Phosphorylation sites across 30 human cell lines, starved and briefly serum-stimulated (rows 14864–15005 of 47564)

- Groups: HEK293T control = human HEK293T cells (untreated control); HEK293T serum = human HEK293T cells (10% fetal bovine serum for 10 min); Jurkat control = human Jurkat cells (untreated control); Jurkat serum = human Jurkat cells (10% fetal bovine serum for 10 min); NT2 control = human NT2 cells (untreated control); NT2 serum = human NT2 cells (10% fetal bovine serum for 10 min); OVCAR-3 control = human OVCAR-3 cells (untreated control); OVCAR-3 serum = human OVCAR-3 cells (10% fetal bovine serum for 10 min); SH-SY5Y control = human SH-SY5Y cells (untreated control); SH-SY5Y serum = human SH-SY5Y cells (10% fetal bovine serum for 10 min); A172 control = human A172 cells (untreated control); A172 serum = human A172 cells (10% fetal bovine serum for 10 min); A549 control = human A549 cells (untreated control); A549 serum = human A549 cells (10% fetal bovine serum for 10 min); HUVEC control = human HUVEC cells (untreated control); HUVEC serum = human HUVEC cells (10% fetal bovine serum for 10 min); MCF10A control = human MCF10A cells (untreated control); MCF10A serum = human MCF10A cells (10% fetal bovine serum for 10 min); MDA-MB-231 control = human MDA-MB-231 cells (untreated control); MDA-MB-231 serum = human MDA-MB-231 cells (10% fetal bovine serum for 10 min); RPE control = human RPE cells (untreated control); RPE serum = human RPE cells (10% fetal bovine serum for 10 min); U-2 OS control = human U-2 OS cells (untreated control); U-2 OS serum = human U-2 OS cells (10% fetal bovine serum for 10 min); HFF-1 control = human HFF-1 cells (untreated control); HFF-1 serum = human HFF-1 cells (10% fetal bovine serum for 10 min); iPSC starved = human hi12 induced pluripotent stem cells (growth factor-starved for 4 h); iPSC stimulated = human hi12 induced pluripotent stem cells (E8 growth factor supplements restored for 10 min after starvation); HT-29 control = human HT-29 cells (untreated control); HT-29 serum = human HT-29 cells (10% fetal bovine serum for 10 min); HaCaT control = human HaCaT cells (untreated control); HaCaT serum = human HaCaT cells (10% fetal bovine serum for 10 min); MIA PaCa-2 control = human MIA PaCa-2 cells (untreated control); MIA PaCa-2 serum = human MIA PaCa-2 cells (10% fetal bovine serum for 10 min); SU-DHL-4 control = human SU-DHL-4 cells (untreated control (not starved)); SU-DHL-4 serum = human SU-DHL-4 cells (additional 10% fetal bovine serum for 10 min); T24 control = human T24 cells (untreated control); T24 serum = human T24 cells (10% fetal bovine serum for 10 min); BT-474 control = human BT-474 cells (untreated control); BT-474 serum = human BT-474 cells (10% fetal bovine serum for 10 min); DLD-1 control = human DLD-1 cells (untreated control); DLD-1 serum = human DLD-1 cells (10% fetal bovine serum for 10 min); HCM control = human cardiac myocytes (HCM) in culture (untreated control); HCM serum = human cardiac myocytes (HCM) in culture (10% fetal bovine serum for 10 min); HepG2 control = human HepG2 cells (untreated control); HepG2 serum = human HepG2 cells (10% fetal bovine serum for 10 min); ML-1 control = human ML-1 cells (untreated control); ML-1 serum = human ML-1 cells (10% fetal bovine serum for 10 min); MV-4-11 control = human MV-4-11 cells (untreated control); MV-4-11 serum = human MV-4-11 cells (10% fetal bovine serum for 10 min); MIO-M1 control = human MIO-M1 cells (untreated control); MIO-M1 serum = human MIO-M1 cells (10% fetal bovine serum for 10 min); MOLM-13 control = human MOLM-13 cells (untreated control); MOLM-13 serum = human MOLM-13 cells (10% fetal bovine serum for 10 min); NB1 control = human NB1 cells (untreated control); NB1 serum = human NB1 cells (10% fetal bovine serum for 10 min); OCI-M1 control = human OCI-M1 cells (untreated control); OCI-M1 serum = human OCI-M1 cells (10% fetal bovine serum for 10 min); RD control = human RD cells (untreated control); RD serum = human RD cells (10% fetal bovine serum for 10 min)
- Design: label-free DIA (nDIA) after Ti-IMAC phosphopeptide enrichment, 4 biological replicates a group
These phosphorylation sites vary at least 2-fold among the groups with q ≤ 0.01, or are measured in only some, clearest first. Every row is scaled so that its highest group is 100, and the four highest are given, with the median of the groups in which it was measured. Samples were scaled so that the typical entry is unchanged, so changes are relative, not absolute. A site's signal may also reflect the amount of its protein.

| symbol | residue | protein id | description | levels |
| --- | --- | --- | --- | --- |
| SP100 | S157 | P23497 | Nuclear autoantigen Sp-100 | HUVEC serum (100), MIA PaCa-2 control (81), MIA PaCa-2 serum (76), T24 serum (72), median of 38 (19) |
| EPRS1 | T898 | P07814 | Bifunctional glutamate/proline--tRNA ligase | OVCAR-3 serum (100), OVCAR-3 control (95), HaCaT serum (76), Jurkat control (60), median of 24 (9) |
| TCOF1 | S1350 | Q13428 | Treacle protein | SU-DHL-4 control (100), SU-DHL-4 serum (84), MIA PaCa-2 serum (74), MCF10A control (73), median of 60 (16) |
| CCDC14 | S670 | Q49A88 | Coiled-coil domain-containing protein 14 | HT-29 control (100), SH-SY5Y control (91), MIO-M1 control (88), HT-29 serum (86), median of 46 (37) |
| TMCC3 | S216 | Q9ULS5 | Transmembrane and coiled-coil domain protein 3 | OVCAR-3 control (100), OVCAR-3 serum (83), RPE control (15), MDA-MB-231 control (9), median of 18 (4) |
| RIPK4 | S420 | P57078 | Receptor-interacting serine/threonine-protein kinase 4 | MCF10A serum (100), MCF10A control (84), OVCAR-3 control (75), A549 serum (73), median of 30 (25) |
| LRCH4 | S589 | O75427 | Leucine-rich repeat and calponin homology domain-containing protein 4 | MV-4-11 control (100), MV-4-11 serum (98), OCI-M1 serum (41), MOLM-13 control (21), median of 24 (4) |
| NCAPH | S70 | Q15003 | Condensin complex subunit 2 | MDA-MB-231 serum (100), MOLM-13 serum (68), MOLM-13 control (61), MIO-M1 serum (54), median of 60 (18) |
| ZDHHC14 | S27 | Q8IZN3 | Palmitoyltransferase ZDHHC14 | NB1 control (100), NB1 serum (81), MIA PaCa-2 control (55), OCI-M1 control (31), median of 40 (6) |
| CAD | S1038 | P27708 | Multifunctional protein CAD | MIA PaCa-2 serum (100), A549 serum (93), MIA PaCa-2 control (83), A549 control (83), median of 60 (21) |
| SETX | S1366 | Q7Z333 | Probable helicase senataxin | SU-DHL-4 serum (100), HT-29 serum (88), SU-DHL-4 control (84), BT-474 serum (68), median of 58 (18) |
| MARCKSL1 | S104 | P49006 | MARCKS-related protein | NT2 control (100), NT2 serum (89), SH-SY5Y serum (67), HEK293T serum (61), median of 60 (16) |
| MPHOSPH9 | T820 | Q99550 | M-phase phosphoprotein 9 | MIO-M1 serum (100), HEK293T control (57), HEK293T serum (52), MIO-M1 control (49), median of 44 (9) |
| DDX39A | S40 | O00148 | ATP-dependent RNA helicase DDX39A | OCI-M1 control (100), OCI-M1 serum (100), DLD-1 serum (66), BT-474 serum (65), median of 60 (31) |
| SCD | T199 | O00767 | Stearoyl-CoA desaturase | HepG2 serum (100), HepG2 control (84), HaCaT serum (74), HaCaT control (46), median of 28 (9) |
| LPP | T156 | Q93052 | Lipoma-preferred partner | HUVEC serum (100), HCM control (76), MIO-M1 control (43), RPE control (38), median of 30 (3) |
| PALS1 | S84 | Q8N3R9 | Protein PALS1 | T24 control (100), DLD-1 serum (88), DLD-1 control (87), T24 serum (86), median of 46 (30) |
| NFKB2 | S812 | Q00653 | Nuclear factor NF-kappa-B p100 subunit | OVCAR-3 control (100), OVCAR-3 serum (81), OCI-M1 serum (40), OCI-M1 control (39), median of 40 (14) |
| ATF7IP | T118 | Q6VMQ6 | Activating transcription factor 7-interacting protein 1 | OCI-M1 control (100), OCI-M1 serum (97), NT2 serum (80), MV-4-11 serum (80), median of 44 (14) |
| SRGAP2 | S206 | O75044 | SLIT-ROBO Rho GTPase-activating protein 2 | HUVEC control (100), NB1 serum (99), NB1 control (91), MV-4-11 control (90), median of 60 (23) |
| JAZF1 | T113 | Q86VZ6 | Juxtaposed with another zinc finger protein 1 | NB1 serum (100), NB1 control (99), A172 control (86), A172 serum (79), median of 46 (12) |
| JAZF1 | T109 | Q86VZ6 | Juxtaposed with another zinc finger protein 1 | NB1 serum (100), NB1 control (99), A172 control (86), A172 serum (79), median of 46 (12) |
| ZNF574 | S164 | Q6ZN55 | Zinc finger protein 574 | OCI-M1 control (100), OCI-M1 serum (92), iPSC stimulated (91), iPSC starved (88), median of 60 (34) |
| UNK | S240 | Q9C0B0 | RING finger protein unkempt homolog | SU-DHL-4 control (100), SU-DHL-4 serum (89), NB1 control (82), NB1 serum (73), median of 56 (21) |
| SPINDOC | S121 | Q9BUA3 | Spindlin interactor and repressor of chromatin-binding protein | BT-474 control (100), BT-474 serum (80), NB1 serum (72), NT2 serum (67), median of 60 (23) |
| GTF2H4 | S27 | Q92759 | General transcription factor IIH subunit 4 | OCI-M1 control (100), Jurkat serum (86), OCI-M1 serum (81), Jurkat control (67), median of 38 (10) |
| UFD1 | S247 | Q92890 | Ubiquitin recognition factor in ER-associated degradation protein 1 | OVCAR-3 control (100), MIO-M1 control (94), NB1 control (94), BT-474 control (94), median of 60 (51) |
| CTNNB1 | S29 | P35222 | Catenin beta-1 | MIO-M1 serum (100), HCM control (94), MIO-M1 control (74), HCM serum (73), median of 24 (17) |
| ASXL2 | S637 | Q76L83 | Putative Polycomb group protein ASXL2 | MV-4-11 serum (100), MV-4-11 control (76), MIO-M1 serum (56), BT-474 serum (46), median of 42 (7) |
| HUWE1 | S2365 | Q7Z6Z7 | E3 ubiquitin-protein ligase HUWE1 | HaCaT serum (100), HaCaT control (91), HEK293T control (83), OVCAR-3 control (81), median of 48 (40) |
| RFX5 | S605 | P48382 | DNA-binding protein RFX5 | SU-DHL-4 control (100), SU-DHL-4 serum (85), ML-1 serum (68), HaCaT serum (55), median of 46 (15) |
| MIS18BP1 | S299 | Q6P0N0 | Mis18-binding protein 1 | iPSC starved (100), iPSC stimulated (90), MOLM-13 serum (82), MV-4-11 control (77), median of 42 (22) |
| ACSL4 | S57 | O60488 | Long-chain-fatty-acid--CoA ligase 4 | HepG2 control (100), HepG2 serum (97), SU-DHL-4 control (66), SU-DHL-4 serum (48), median of 26 (5) |
| PI4KB | S277 | Q9UBF8 | Phosphatidylinositol 4-kinase beta | MCF10A control (100), HEK293T serum (90), HFF-1 control (86), A172 control (85), median of 60 (31) |
| MPHOSPH8 | T454 | Q99549 | M-phase phosphoprotein 8 | MOLM-13 control (100), MOLM-13 serum (95), OCI-M1 serum (89), OCI-M1 control (77), median of 46 (18) |
| ZNF394 | S258 | Q53GI3 | Zinc finger protein 394 | MV-4-11 control (100), Jurkat serum (92), MV-4-11 serum (90), Jurkat control (72), median of 50 (25) |
| RABL6 | S525 | Q3YEC7 | Rab-like protein 6 | NB1 serum (100), SH-SY5Y control (99), NB1 control (91), SH-SY5Y serum (77), median of 38 (7) |
| CYB5B | S23 | O43169 | Cytochrome b5 type B | A549 control (100), HepG2 serum (80), HepG2 control (78), A549 serum (77), median of 58 (18) |
| PARVA | S19 | Q9NVD7 | Alpha-parvin | HFF-1 control (100), RPE control (54), HUVEC control (47), A172 control (36), median of 48 (12) |
| BORA | S252 | Q6PGQ7 | Protein aurora borealis | iPSC starved (100), iPSC stimulated (92), Jurkat control (70), Jurkat serum (64), median of 50 (16) |
| KIF26B | S1958 | Q2KJY2 | Kinesin-like protein KIF26B | NB1 control (100), SH-SY5Y control (95), SH-SY5Y serum (62), NB1 serum (56), median of 10 (5) |
| MYBBP1A | T1196 | Q9BQG0 | Myb-binding protein 1A | Jurkat serum (100), Jurkat control (94), iPSC starved (67), HEK293T serum (55), median of 50 (13) |
| VCL | S290 | P18206 | Vinculin | HFF-1 control (100), RPE control (73), HUVEC control (66), HFF-1 serum (65), median of 48 (18) |
| EHBP1 | S171 | Q8NDI1 | EH domain-binding protein 1 | HepG2 control (100), MCF10A control (98), HepG2 serum (98), A549 control (97), median of 60 (9) |
| ANXA2 | S2 | P07355 | Annexin A2 | MIO-M1 serum (100), HCM control (75), HFF-1 control (74), HFF-1 serum (62), median of 38 (32) |
| REV1 | S1108 | Q9UBZ9 | DNA repair protein REV1 | MV-4-11 control (100), MV-4-11 serum (90), MIO-M1 control (83), SU-DHL-4 control (82), median of 56 (47) |
| SON | S1948 | P18583 | Protein SON | MV-4-11 control (100), A549 control (95), HepG2 serum (95), RPE control (90), median of 52 (41) |
| ATXN2 | S684 | Q99700 | Ataxin-2 | OCI-M1 control (100), OCI-M1 serum (86), NB1 control (66), HEK293T control (65), median of 60 (25) |
| RAPGEF6 | S1241 | Q8TEU7 | Rap guanine nucleotide exchange factor 6 | HFF-1 control (100), MV-4-11 serum (95), MCF10A control (81), MCF10A serum (73), median of 58 (27) |
| SRRM2 | S2155 | Q9UQ35 | Serine/arginine repetitive matrix protein 2 | HepG2 serum (100), HepG2 control (91), HCM control (69), ML-1 control (59), median of 26 (19) |
| MET | S990 | P08581 | Hepatocyte growth factor receptor | A549 serum (100), A549 control (99), MCF10A serum (48), MCF10A control (47), median of 42 (13) |
| SEC24B | T537 | O95487 | Protein transport protein Sec24B | HepG2 serum (100), HUVEC control (89), HepG2 control (80), NB1 control (52), median of 28 (20) |
| SAC3D1 | S210 | A6NKF1 | SAC3 domain-containing protein 1 | HFF-1 control (100), HFF-1 serum (87), NB1 control (85), NB1 serum (83), median of 58 (26) |
| PTPN9 | S324 | P43378 | Tyrosine-protein phosphatase non-receptor type 9 | T24 control (100), T24 serum (79), Jurkat serum (72), Jurkat control (68), median of 42 (11) |
| INF2 | S359 | Q27J81 | Inverted formin-2 | A172 control (100), A172 serum (91), Jurkat control (73), DLD-1 control (65), median of 46 (18) |
| PFKFB2 | S466 | O60825 | 6-phosphofructo-2-kinase/fructose-2,6-bisphosphatase 2 | MCF10A control (100), MCF10A serum (86), HaCaT serum (69), BT-474 serum (56), median of 60 (22) |
| SRRM1 | S478 | Q8IYB3 | Serine/arginine repetitive matrix protein 1 | HaCaT serum (100), HaCaT control (94), MIA PaCa-2 control (68), T24 control (68), median of 56 (10) |
| KNOP1 | S387 | Q1ED39 | Lysine-rich nucleolar protein 1 | NT2 control (100), iPSC stimulated (89), iPSC starved (85), NT2 serum (81), median of 60 (17) |
| CAPRIN1 | S115 | Q14444 | Caprin-1 | HT-29 control (100), HT-29 serum (86), NB1 control (59), NB1 serum (58), median of 58 (17) |
| WASHC2A | S352 | Q641Q2 | WASH complex subunit 2A | A172 serum (100), HCM serum (91), U-2 OS serum (76), HFF-1 serum (75), median of 60 (33) |
| NOL9 | S249 | Q5SY16 | Polynucleotide 5'-hydroxyl-kinase NOL9 | OCI-M1 serum (100), HepG2 serum (99), OCI-M1 control (96), RPE serum (80), median of 54 (37) |
| PI4K2B | S466 | Q8TCG2 | Phosphatidylinositol 4-kinase type 2-beta | Jurkat control (100), Jurkat serum (67), MV-4-11 control (40), MV-4-11 serum (39), median of 26 (6) |
| STX6 | S2 | O43752 | Syntaxin-6 | HT-29 control (100), HaCaT control (87), HT-29 serum (86), HaCaT serum (85), median of 60 (18) |
| COPE | S13 | O14579 | Coatomer subunit epsilon | MIO-M1 serum (100), HepG2 serum (99), HCM serum (89), HepG2 control (89), median of 36 (24) |
| CLASP1 | S559 | Q7Z460 | CLIP-associating protein 1 | SH-SY5Y control (100), SH-SY5Y serum (83), SU-DHL-4 control (60), SU-DHL-4 serum (59), median of 60 (20) |
| SPEN | S190 | Q96T58 | Msx2-interacting protein | HEK293T control (100), SU-DHL-4 control (95), HEK293T serum (83), SU-DHL-4 serum (76), median of 52 (41) |
| CUX1 | S409 | P39880 | Homeobox protein cut-like 1 | SH-SY5Y control (100), MIA PaCa-2 serum (92), SH-SY5Y serum (78), SU-DHL-4 serum (71), median of 42 (17) |
| NES | S746 | P48681 | Nestin | RD serum (100), RD control (96), HUVEC control (88), A172 serum (87), median of 26 (30) |
| NOLC1 | S698 | Q14978 | Nucleolar and coiled-body phosphoprotein 1 | A549 control (100), HEK293T control (98), Jurkat serum (91), HEK293T serum (88), median of 60 (31) |
| BRIP1 | S956 | Q9BX63 | Fanconi anemia group J protein | SH-SY5Y control (100), SH-SY5Y serum (71), HEK293T control (46), HEK293T serum (43), median of 50 (13) |
| LMNB1 | S375 | P20700 | Lamin-B1 | HepG2 serum (100), HepG2 control (95), SU-DHL-4 control (51), HaCaT control (48), median of 60 (28) |
| CRACDL | T837 | Q6NV74 | CRACD-like protein | BT-474 control (100), BT-474 serum (64), OVCAR-3 control (27), ML-1 serum (24), median of 18 (12) |
| ACIN1 | S400 | Q9UKV3 | Apoptotic chromatin condensation inducer in the nucleus | MIO-M1 serum (100), RPE serum (88), HepG2 serum (76), HepG2 control (69), median of 60 (13) |
| SH2D3C | S346 | Q8N5H7 | SH2 domain-containing protein 3C | HUVEC control (100), HUVEC serum (94), MV-4-11 serum (32), MV-4-11 control (31), median of 18 (7) |
| BCS1L | Y181 | Q9Y276 | Mitochondrial chaperone BCS1 | MCF10A control (100), MCF10A serum (86), OCI-M1 control (74), RPE control (73), median of 58 (19) |
| CEP350 | S2115 | Q5VT06 | Centrosome-associated protein 350 | HEK293T control (100), MV-4-11 serum (89), MOLM-13 serum (86), MV-4-11 control (81), median of 60 (40) |
| CKAP2 | S614 | Q8WWK9 | Cytoskeleton-associated protein 2 | MDA-MB-231 serum (100), T24 control (77), MDA-MB-231 control (76), T24 serum (66), median of 38 (44) |
| SRCIN1 | T58 | Q9C0H9 | SRC kinase signaling inhibitor 1 | BT-474 control (100), BT-474 serum (67), HepG2 control (17), HepG2 serum (17), median of 14 (4) |
| AP1M1 | T223 | Q9BXS5 | AP-1 complex subunit mu-1 | HFF-1 control (100), RPE control (75), HUVEC control (74), HCM control (67), median of 60 (21) |
| ARHGAP5 | S1218 | Q13017 | Rho GTPase-activating protein 5 | MIA PaCa-2 control (100), MIA PaCa-2 serum (100), DLD-1 serum (49), MDA-MB-231 serum (49), median of 56 (24) |
| CKAP5 | S816 | Q14008 | Cytoskeleton-associated protein 5 | Jurkat serum (100), Jurkat control (91), OCI-M1 control (58), SU-DHL-4 control (51), median of 60 (20) |
| CENPB | T150 | P07199 | Major centromere autoantigen B | T24 serum (100), ML-1 serum (96), T24 control (96), ML-1 control (77), median of 28 (29) |
| ANK3 | S1462 | Q12955 | Ankyrin-3 | HCM control (100), HCM serum (63), BT-474 control (8), iPSC starved (7), median of 22 (4) |
| LAT | S224 | O43561 | Linker for activation of T-cells family member 1 | OCI-M1 serum (100), OCI-M1 control (96), A172 serum (46), Jurkat control (46), median of 14 (22) |
| TP53BP1 | S771 | Q12888 | TP53-binding protein 1 | ML-1 control (100), ML-1 serum (90), RD serum (85), U-2 OS serum (81), median of 58 (25) |
| USP8 | T577 | P40818 | Ubiquitin carboxyl-terminal hydrolase 8 | HT-29 control (100), HT-29 serum (98), HaCaT control (60), T24 control (48), median of 60 (12) |
| C1orf174 | S28 | Q8IYL3 | UPF0688 protein C1orf174 | MIO-M1 serum (100), HCM serum (67), RPE serum (33), HFF-1 serum (32), median of 32 (3) |
| PKD1 | S3523 | P98161 | Polycystin-1 | HFF-1 serum (100), HCM serum (77), HCM control (75), RPE serum (74), median of 18 (18) |
| SGK1 | S401 | O00141 | Serine/threonine-protein kinase Sgk1 | HUVEC control (100), HUVEC serum (84), MIA PaCa-2 serum (68), MIA PaCa-2 control (62), median of 14 (6) |
| TBCC | S80 | Q15814 | Tubulin-specific chaperone C | BT-474 control (100), BT-474 serum (92), NB1 control (86), NB1 serum (84), median of 58 (23) |
| ZNF219 | S684 | Q9P2Y4 | Zinc finger protein 219 | iPSC starved (100), HepG2 control (94), iPSC stimulated (84), HepG2 serum (84), median of 26 (15) |
| GAS2L1 | S394 | Q99501 | GAS2-like protein 1 | HUVEC control (100), HUVEC serum (97), MDA-MB-231 control (71), T24 control (67), median of 54 (19) |
| BLM | T114 | P54132 | RecQ-like DNA helicase BLM | iPSC stimulated (100), iPSC starved (96), MOLM-13 serum (87), MOLM-13 control (75), median of 52 (29) |
| POLA1 | S190 | P09884 | DNA polymerase alpha catalytic subunit | HEK293T control (100), HEK293T serum (72), Jurkat serum (34), BT-474 serum (32), median of 44 (9) |
| CCM2 | S164 | Q9BSQ5 | Cerebral cavernous malformations 2 protein | Jurkat control (100), SH-SY5Y control (99), Jurkat serum (98), NB1 control (92), median of 58 (26) |
| DTNA | S458 | Q9Y4J8 | Dystrobrevin alpha | iPSC starved (100), iPSC stimulated (90), HCM control (52), HCM serum (42), median of 28 (17) |
| KMT2D | T4682 | O14686 | Histone-lysine N-methyltransferase 2D | SU-DHL-4 serum (100), SU-DHL-4 control (86), OCI-M1 serum (53), MOLM-13 serum (53), median of 60 (14) |
| RLF | S1273 | Q13129 | Zinc finger protein Rlf | NT2 control (100), NT2 serum (85), OCI-M1 control (71), OCI-M1 serum (68), median of 54 (24) |
| MARK2 | S498 | Q7KZI7 | Serine/threonine-protein kinase MARK2 | BT-474 control (100), OVCAR-3 control (97), OVCAR-3 serum (96), BT-474 serum (93), median of 50 (18) |
| CBL | S900 | P22681 | E3 ubiquitin-protein ligase CBL | iPSC stimulated (100), T24 serum (93), iPSC starved (86), T24 control (83), median of 36 (41) |
| PRKAA1 | T382 | Q13131 | 5'-AMP-activated protein kinase catalytic subunit alpha-1 | T24 control (100), ML-1 serum (84), MIO-M1 control (84), MIO-M1 serum (70), median of 60 (13) |
| KIF1B | S1454 | O60333 | Kinesin-like protein KIF1B | OVCAR-3 control (100), HT-29 serum (95), HT-29 control (85), OVCAR-3 serum (83), median of 58 (25) |
| LARP1 | S324 | Q6PKG0 | La-related protein 1 | A549 serum (100), MCF10A serum (96), MOLM-13 serum (87), A549 control (79), median of 28 (52) |
| PIKFYVE | S1754 | Q9Y2I7 | 1-phosphatidylinositol 3-phosphate 5-kinase | NT2 control (100), NT2 serum (86), SU-DHL-4 control (77), RD serum (66), median of 60 (28) |
| HNRNPUL2 | S655 | Q1KMD3 | Heterogeneous nuclear ribonucleoprotein U-like protein 2 | SU-DHL-4 serum (100), SU-DHL-4 control (97), T24 control (69), HaCaT control (69), median of 18 (20) |
| KIFAP3 | S60 | Q92845 | Kinesin-associated protein 3 | HFF-1 serum (100), MIO-M1 serum (92), A172 serum (90), A172 control (83), median of 58 (32) |
| KIF14 | S1200 | Q15058 | Kinesin-like protein KIF14 | HaCaT control (100), HaCaT serum (85), OCI-M1 control (79), OCI-M1 serum (69), median of 42 (10) |
| PHF11 | S17 | Q9UIL8 | PHD finger protein 11 | Jurkat control (100), HFF-1 serum (91), HFF-1 control (90), MOLM-13 control (78), median of 30 (38) |
| ARFIP1 | S36 | P53367 | Arfaptin-1 | ML-1 serum (100), HCM serum (79), MIO-M1 serum (62), MCF10A serum (54), median of 58 (12) |
| LRCH3 | S628 | Q96II8 | DISP complex protein LRCH3 | T24 control (100), Jurkat control (69), Jurkat serum (68), SH-SY5Y serum (56), median of 50 (19) |
| LARP1B | Y457 | Q659C4 | La-related protein 1B | OCI-M1 control (100), ML-1 serum (98), RPE control (87), HUVEC control (81), median of 54 (26) |
| COPS3 | S318 | Q9UNS2 | COP9 signalosome complex subunit 3 | MIO-M1 control (100), HUVEC control (88), HUVEC serum (80), HCM control (80), median of 36 (24) |
| NCOA2 | S210 | Q15596 | Nuclear receptor coactivator 2 | MOLM-13 control (100), MOLM-13 serum (94), HEK293T serum (27), OVCAR-3 serum (22), median of 34 (4) |
| TREX1 | S261 | Q9NSU2 | Three-prime repair exonuclease 1 | T24 control (100), T24 serum (83), SU-DHL-4 serum (60), SU-DHL-4 control (59), median of 24 (4) |
| DFFA | S28 | O00273 | DNA fragmentation factor subunit alpha | Jurkat control (100), Jurkat serum (95), MIO-M1 serum (92), HCM serum (89), median of 56 (14) |
| SRRM2 | S1271 | Q9UQ35 | Serine/arginine repetitive matrix protein 2 | MIA PaCa-2 serum (100), OCI-M1 serum (87), MIA PaCa-2 control (83), MV-4-11 serum (82), median of 50 (30) |
| RAI1 | S1013 | Q7Z5J4 | Retinoic acid-induced protein 1 | OVCAR-3 control (100), MV-4-11 control (84), MV-4-11 serum (76), OVCAR-3 serum (73), median of 52 (29) |
| FLNB | S886 | O75369 | Filamin-B | OVCAR-3 control (100), MDA-MB-231 serum (81), HUVEC control (69), MDA-MB-231 control (67), median of 28 (7) |
| SHARPIN | S146 | Q9H0F6 | Sharpin | BT-474 control (100), ML-1 control (96), MDA-MB-231 serum (84), MDA-MB-231 control (83), median of 54 (38) |
| NES | T851 | P48681 | Nestin | RD serum (100), HUVEC serum (97), HUVEC control (95), RD control (86), median of 24 (29) |
| YIF1B | T13 | Q5BJH7 | Protein YIF1B | HUVEC serum (100), HCM control (87), MIO-M1 control (86), HUVEC control (85), median of 58 (17) |
| METTL16 | T430 | Q86W50 | RNA N(6)-adenosine-methyltransferase METTL16 | OCI-M1 control (100), OCI-M1 serum (82), DLD-1 control (61), Jurkat serum (54), median of 40 (18) |
| USP24 | S1372 | Q9UPU5 | Ubiquitin carboxyl-terminal hydrolase 24 | MCF10A serum (100), MCF10A control (52), HT-29 serum (37), T24 serum (31), median of 22 (13) |
| NDC1 | S424 | Q9BTX1 | Nucleoporin NDC1 | MDA-MB-231 serum (100), HepG2 serum (39), MCF10A control (31), MIO-M1 serum (29), median of 30 (4) |
| CEP170 | T914 | Q5SW79 | Centrosomal protein of 170 kDa | SH-SY5Y control (100), SH-SY5Y serum (94), OCI-M1 serum (31), HUVEC control (28), median of 42 (8) |
| ATP7A | T152 | Q04656 | Copper-transporting ATPase 1 | MCF10A serum (100), A549 control (76), MCF10A control (75), MIA PaCa-2 serum (59), median of 40 (19) |
| LZTS2 | S160 | Q9BRK4 | Leucine zipper putative tumor suppressor 2 | RPE control (100), OVCAR-3 control (83), BT-474 control (67), RPE serum (65), median of 36 (20) |
| TOGARAM1 | S762 | Q9Y4F4 | TOG array regulator of axonemal microtubules protein 1 | RPE control (100), HFF-1 control (82), HaCaT control (63), RD control (60), median of 52 (20) |
| PHETA2 | T32 | Q6ICB4 | Sesquipedalian-2 | T24 control (100), SH-SY5Y control (67), HUVEC serum (47), HUVEC control (39), median of 24 (13) |
| SLC44A2 | Y686 | Q8IWA5 | Choline transporter-like protein 2 | SU-DHL-4 serum (100), BT-474 serum (31), RD control (26), RD serum (26), median of 14 (8) |
| NACA | S2049 | E9PAV3 | Nascent polypeptide-associated complex subunit alpha, muscle-specific form | HaCaT serum (100), iPSC starved (40), iPSC stimulated (33), HCM serum (29), median of 32 (13) |
| RFX7 | T564 | Q2KHR2 | DNA-binding protein RFX7 | NB1 serum (100), RPE serum (93), OCI-M1 serum (85), HaCaT serum (79), median of 26 (28) |
| UBXN8 | S167 | O00124 | UBX domain-containing protein 8 | MOLM-13 serum (100), MOLM-13 control (97), Jurkat serum (53), Jurkat control (43), median of 24 (15) |
| GCN1 | S729 | Q92616 | Stalled ribosome sensor GCN1 | HT-29 control (100), HT-29 serum (86), MCF10A control (82), MCF10A serum (58), median of 36 (23) |
| PUS3 | S252 | Q9BZE2 | tRNA pseudouridine(38/39) synthase | Jurkat control (100), SH-SY5Y control (95), OCI-M1 control (87), Jurkat serum (87), median of 22 (34) |
| CRMP1 | T514 | Q14194 | Dihydropyrimidinase-related protein 1 | NB1 control (100), NB1 serum (89), SH-SY5Y control (72), SH-SY5Y serum (60), median of 16 (14) |
| KIF13B | S1410 | Q9NQT8 | Kinesin-like protein KIF13B | HUVEC control (100), BT-474 serum (80), BT-474 control (79), HepG2 serum (79), median of 60 (22) |
| PRPF31 | T440 | Q8WWY3 | U4/U6 small nuclear ribonucleoprotein Prp31 | SH-SY5Y serum (100), SH-SY5Y control (98), HEK293T serum (67), HEK293T control (60), median of 60 (29) |
| RAI14 | S235 | Q9P0K7 | Ankycorbin | T24 control (100), T24 serum (60), HUVEC control (46), ML-1 control (42), median of 40 (9) |
| KLC2 | S445 | Q9H0B6 | Kinesin light chain 2 | NB1 serum (100), NB1 control (97), MDA-MB-231 serum (97), MDA-MB-231 control (82), median of 60 (33) |
| RFTN1 | S239 | Q14699 | Raftlin | NB1 serum (100), NB1 control (100), MDA-MB-231 serum (87), MDA-MB-231 control (64), median of 16 (26) |
| DYNC1H1 | S4234 | Q14204 | Cytoplasmic dynein 1 heavy chain 1 | SU-DHL-4 control (100), SU-DHL-4 serum (82), RD serum (45), HCM serum (44), median of 32 (11) |